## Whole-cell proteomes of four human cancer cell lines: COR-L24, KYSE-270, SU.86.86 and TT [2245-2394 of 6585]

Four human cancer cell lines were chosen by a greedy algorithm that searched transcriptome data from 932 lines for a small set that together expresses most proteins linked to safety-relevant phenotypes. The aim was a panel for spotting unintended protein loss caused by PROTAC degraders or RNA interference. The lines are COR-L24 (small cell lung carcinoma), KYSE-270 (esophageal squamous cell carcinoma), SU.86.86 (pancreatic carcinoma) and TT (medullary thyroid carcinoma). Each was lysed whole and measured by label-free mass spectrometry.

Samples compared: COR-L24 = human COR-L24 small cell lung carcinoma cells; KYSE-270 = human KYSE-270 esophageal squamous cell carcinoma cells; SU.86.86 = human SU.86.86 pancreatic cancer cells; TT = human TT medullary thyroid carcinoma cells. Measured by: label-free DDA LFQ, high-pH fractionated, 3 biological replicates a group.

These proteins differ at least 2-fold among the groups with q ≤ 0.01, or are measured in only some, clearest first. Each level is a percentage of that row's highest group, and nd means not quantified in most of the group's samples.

Symbol	Protein id	Protein name	COR-L24	KYSE-270	SU.86.86	TT
CBFB	Q13951	Core-binding factor subunit beta	100	40	34	21
AGAP1	Q9UPQ3	Arf-GAP with GTPase, ANK repeat and PH domain-containing protein 1	100	nd	7	50
KTN1	Q86UP2	Kinectin	28	45	66	100
MPRIP	Q6WCQ1	Myosin phosphatase Rho-interacting protein	40	25	100	56
KIF5B	P33176	Kinesin-1 heavy chain	99	32	34	100
STARD3	Q14849	StAR-related lipid transfer protein 3	100	9	6	14
UQCRB	P14927	Cytochrome b-c1 complex subunit 7	19	53	78	100
PIAS1	O75925	E3 SUMO-protein ligase PIAS1	100	62	14	39
SLC25A13	Q9UJS0	Electrogenic aspartate/glutamate antiporter SLC25A13, mitochondrial	26	36	58	100
TBCD	Q9BTW9	Tubulin-specific chaperone D	100	42	25	67
ADAM23	O75077	Disintegrin and metalloproteinase domain-containing protein 23	100	24	8	nd
SLC39A6	Q13433	Zinc transporter ZIP6	38	100	13	71
LARS2	Q15031	Leucine--tRNA ligase, mitochondrial	19	100	85	77
GPRC5A	Q8NFJ5	Retinoic acid-induced protein 3	nd	18	100	nd
ATP5MG	O75964	ATP synthase F(0) complex subunit g, mitochondrial	19	48	27	100
AFF1	P51825	AF4/FMR2 family member 1	71	11	26	100
TONSL	Q96HA7	Tonsoku-like protein	65	68	100	19
SMPD3	Q9NY59	Sphingomyelin phosphodiesterase 3	12	nd	nd	100
CCDC47	Q96A33	PAT complex subunit CCDC47	23	100	71	67
THSD7B	Q9C0I4	Thrombospondin type-1 domain-containing protein 7B	100	55	nd	14
FXN	Q16595	Frataxin, mitochondrial	12	100	33	19
PSME1	Q06323	Proteasome activator complex subunit 1	66	25	51	100
ARMC6	Q6NXE6	Armadillo repeat-containing protein 6	100	32	23	94
TFRC	P02786	Transferrin receptor protein 1	66	51	100	27
ECT2	Q9H8V3	Protein ECT2	57	100	79	24
PHF21A	Q96BD5	PHD finger protein 21A	51	8	13	100
UBE2J1	Q9Y385	Ubiquitin-conjugating enzyme E2 J1	18	25	63	100
FAM111B	Q6SJ93	Serine protease FAM111B	100	28	72	20
ALKBH4	Q9NXW9	Alpha-ketoglutarate-dependent dioxygenase alkB homolog 4	100	7	8	35
THEMIS2	Q5TEJ8	Protein THEMIS2	100	9	8	4
LRSAM1	Q6UWE0	E3 ubiquitin-protein ligase LRSAM1	100	54	8	88
CYB5A	P00167	Cytochrome b5	100	25	21	35
TUBB3	Q13509	Tubulin beta-3 chain	100	20	17	64
ATP5F1B	P06576	ATP synthase F(1) complex subunit beta, mitochondrial	35	60	28	100
EFR3A	Q14156	Protein EFR3 homolog A	10	86	100	13
RABL2B/RABL2A	Q9UNT1	Rab-like protein 2B	100	nd	nd	8
MRPS18C	Q9Y3D5	Small ribosomal subunit protein bS18m	14	100	77	17
RMI2	Q96E14	RecQ-mediated genome instability protein 2	51	35	16	100
FADS3	Q9Y5Q0	Fatty acid desaturase 3	9	100	19	nd
MCM2	P49736	DNA replication licensing factor MCM2	59	100	50	26
LENG1	Q96BZ8	Leukocyte receptor cluster member 1	73	11	18	100
HIGD1A	Q9Y241	HIG1 domain family member 1A, mitochondrial	10	37	100	35
ALKBH2	Q6NS38	DNA oxidative demethylase ALKBH2	56	100	14	9
CYFIP2	Q96F07	Cytoplasmic FMR1-interacting protein 2	100	10	15	64
MAP2K1	Q02750	Dual specificity mitogen-activated protein kinase kinase 1	92	20	79	100
CRACD	Q6ZU35	Capping protein-inhibiting regulator of actin dynamics	100	10	18	47
TMEM184A	Q6ZMB5	Transmembrane protein 184A	100	nd	7	nd
KPNA2	P52292	Importin subunit alpha-1	51	100	89	21
PDK3	Q15120	[Pyruvate dehydrogenase (acetyl-transferring)] kinase isozyme 3, mitochondrial	99	100	21	38
ANP32A	P39687	Acidic leucine-rich nuclear phosphoprotein 32 family member A	100	22	51	67
IKBIP	Q70UQ0	Inhibitor of nuclear factor kappa-B kinase-interacting protein	20	48	100	49
DTD1	Q8TEA8	D-aminoacyl-tRNA deacylase 1	100	38	20	89
MACROH2A1	O75367	Core histone macro-H2A.1	54	27	34	100
TIAM1	Q13009	Rho guanine nucleotide exchange factor TIAM1	35	52	6	100
IFT22	Q9H7X7	Intraflagellar transport protein 22 homolog	100	7	nd	7
TXNDC17	Q9BRA2	Thioredoxin domain-containing protein 17	78	32	25	100
PRKAR1A	P10644	cAMP-dependent protein kinase type I-alpha regulatory subunit	100	25	63	96
VIPAS39	Q9H9C1	Spermatogenesis-defective protein 39 homolog	100	29	21	46
FAM171A2	A8MVW0	Protein FAM171A2	100	9	nd	nd
CHM	P24386	Rab proteins geranylgeranyltransferase component A 1	100	27	13	53
GSTCD	Q8NEC7	Glutathione S-transferase C-terminal domain-containing protein	39	8	8	100
SCRN2	Q96FV2	Secernin-2	48	27	8	100
CHMP4B	Q9H444	Charged multivesicular body protein 4b	100	15	36	68
PNPT1	Q8TCS8	Polyribonucleotide nucleotidyltransferase 1, mitochondrial	28	100	97	54
TCIRG1	Q13488	V-type proton ATPase 116 kDa subunit a 3	nd	11	100	nd
PSMG3	Q9BT73	Proteasome assembly chaperone 3	100	72	14	35
SSH3	Q8TE77	Protein phosphatase Slingshot homolog 3	nd	9	34	100
NUP210	Q8TEM1	Nuclear pore membrane glycoprotein 210	63	30	46	100
YAE1	Q9NRH1	Protein YAE1 homolog	100	16	nd	7
AKAP1	Q92667	A-kinase anchor protein 1, mitochondrial	23	100	66	86
AP4M1	O00189	AP-4 complex subunit mu-1	100	6	nd	13
LCMT1	Q9UIC8	Leucine carboxyl methyltransferase 1	97	30	22	100
PIK3C3	Q8NEB9	Phosphatidylinositol 3-kinase catalytic subunit type 3	100	48	3	53
C8orf82	Q6P1X6	UPF0598 protein C8orf82	23	17	26	100
NAP1L4	Q99733	Nucleosome assembly protein 1-like 4	100	23	29	58
POLR1D	P0DPB6	DNA-directed RNA polymerases I and III subunit RPAC2	18	100	75	46
MIPEP	Q99797	Mitochondrial intermediate peptidase	20	90	100	36
DHODH	Q02127	Dihydroorotate dehydrogenase (quinone), mitochondrial	13	88	100	43
ALG1	Q9BT22	Chitobiosyldiphosphodolichol beta-mannosyltransferase	14	31	48	100
CMAS	Q8NFW8	N-acylneuraminate cytidylyltransferase	25	30	100	40
PUS7	Q96PZ0	Pseudouridylate synthase 7 homolog	55	81	100	23
ST3GAL1	Q11201	CMP-N-acetylneuraminate-beta-galactosamide-alpha-2,3-sialyltransferase 1	nd	10	100	nd
SAP30	O75446	Histone deacetylase complex subunit SAP30	90	100	49	20
DCAF1	Q9Y4B6	DDB1- and CUL4-associated factor 1	40	100	68	20
WFS1	O76024	Wolframin	21	60	67	100
NCDN	Q9UBB6	Neurochondrin	100	20	17	61
DGKE	P52429	Diacylglycerol kinase epsilon	25	13	100	27
NAMPT	P43490	Nicotinamide phosphoribosyltransferase	71	23	100	79
SYNCRIP	O60506	Heterogeneous nuclear ribonucleoprotein Q	37	51	100	30
CLDN4	O14493	Claudin-4	100	nd	46	9
AFDN	P55196	Afadin	56	37	100	27
FBLIM1	Q8WUP2	Filamin-binding LIM protein 1	18	41	100	nd
ARPP19	P56211	cAMP-regulated phosphoprotein 19	71	29	20	100
XPA	P23025	DNA repair protein complementing XP-A cells	36	100	13	26
GBA1	P04062	Lysosomal acid glucosylceramidase	37	22	39	100
SALL1	Q9NSC2	Sal-like protein 1	10	25	nd	100
EHHADH	Q08426	Peroxisomal bifunctional enzyme	24	100	64	nd
GPSM2	P81274	G-protein-signaling modulator 2	100	nd	7	5
NDUFC2/NDUFC2-KCTD14	O95298	NADH dehydrogenase [ubiquinone] 1 subunit C2	19	58	37	100
GUK1	Q16774	Guanylate kinase	84	17	22	100
BLOC1S2	Q6QNY1	Biogenesis of lysosome-related organelles complex 1 subunit 2	78	28	17	100
ZZZ3	Q8IYH5	ZZ-type zinc finger-containing protein 3	21	100	9	nd
UBE2H	P62256	Ubiquitin-conjugating enzyme E2 H	14	35	100	80
CHD1	O14646	Chromodomain-helicase-DNA-binding protein 1	27	100	96	27
PEF1	Q9UBV8	Peflin	100	17	21	43
ASTN2	O75129	Astrotactin-2	100	5	nd	5
PORCN	Q9H237	Protein-serine O-palmitoleoyltransferase porcupine	nd	44	100	9
TSPAN13	O95857	Tetraspanin-13	36	21	100	44
MRPS26	Q9BYN8	Small ribosomal subunit protein mS26	18	100	44	42
ESRRA	P11474	Steroid hormone receptor ERR1	13	90	100	38
EXOSC1	Q9Y3B2	Exosome complex component CSL4	19	100	75	18
DIPK2A	Q8NDZ4	Divergent protein kinase domain 2A	27	100	54	22
NLGN2	Q8NFZ4	Neuroligin-2	53	10	nd	100
MAPK9	P45984	Mitogen-activated protein kinase 9	22	5	100	11
DDX24	Q9GZR7	ATP-dependent RNA helicase DDX24	29	100	84	34
PHF8	Q9UPP1	Histone lysine demethylase PHF8	26	99	9	100
KLC4	Q9NSK0	Kinesin light chain 4	100	20	21	65
MVD	P53602	Diphosphomevalonate decarboxylase	100	17	27	46
NDUFB3	O43676	NADH dehydrogenase [ubiquinone] 1 beta subcomplex subunit 3	18	43	37	100
BAZ1A	Q9NRL2	Bromodomain adjacent to zinc finger domain protein 1A	30	41	100	2
GDAP1	Q8TB36	Ganglioside-induced differentiation-associated protein 1	24	40	36	100
HOXB6	P17509	Homeobox protein Hox-B6	nd	7	23	100
NIT1	Q86X76	Deaminated glutathione amidase	32	22	38	100
MRPL37	Q9BZE1	Large ribosomal subunit protein mL37	25	100	94	87
YWHAE	P62258	14-3-3 protein epsilon	100	34	29	78
SOD2	P04179	Superoxide dismutase [Mn], mitochondrial	20	40	100	26
MCTS1	Q9ULC4	Malignant T-cell-amplified sequence 1	100	34	24	69
PPP2R2A	P63151	Serine/threonine-protein phosphatase 2A 55 kDa regulatory subunit B alpha isoform	100	53	24	46
MTCL1	Q9Y4B5	Microtubule cross-linking factor 1	17	30	100	9
TDRD7	Q8NHU6	Tudor domain-containing protein 7	100	16	3	5
USF1	P22415	Upstream stimulatory factor 1	59	7	10	100
NAE1	Q13564	NEDD8-activating enzyme E1 regulatory subunit	100	22	63	40
NRBP1	Q9UHY1	Nuclear receptor-binding protein	100	23	20	57
CASP7	P55210	Caspase-7	100	19	14	nd
TOM1L2	Q6ZVM7	TOM1-like protein 2	99	52	11	100
ANXA9	O76027	Annexin A9	9	nd	100	36
UTRN	P46939	Utrophin	nd	33	100	42
USP30	Q70CQ3	Ubiquitin carboxyl-terminal hydrolase 30	100	29	17	30
COPS7B	Q9H9Q2	COP9 signalosome complex subunit 7b	75	24	31	100
ATP6V1A	P38606	V-type proton ATPase catalytic subunit A	90	30	27	100
RAB12	Q6IQ22	Ras-related protein Rab-12	22	42	100	70
WDSUB1	Q8N9V3	WD repeat, SAM and U-box domain-containing protein 1	100	15	nd	23
PPCDC	Q96CD2	Phosphopantothenoylcysteine decarboxylase	100	nd	nd	3
PDPK1/PDPK2P	O15530	3-phosphoinositide-dependent protein kinase 1	38	17	22	100
GNAI3	P08754	Guanine nucleotide-binding protein G(i) subunit alpha-3	44	100	63	19
RPL10A	P62906	Large ribosomal subunit protein uL1	37	80	100	24
GARS1	P41250	Glycine--tRNA ligase	100	26	32	37
MIA2	Q96PC5	Melanoma inhibitory activity protein 2	27	30	51	100
TLR2	O60603	Toll-like receptor 2	nd	100	74	9
RIMBP2	O15034	RIMS-binding protein 2	100	nd	nd	8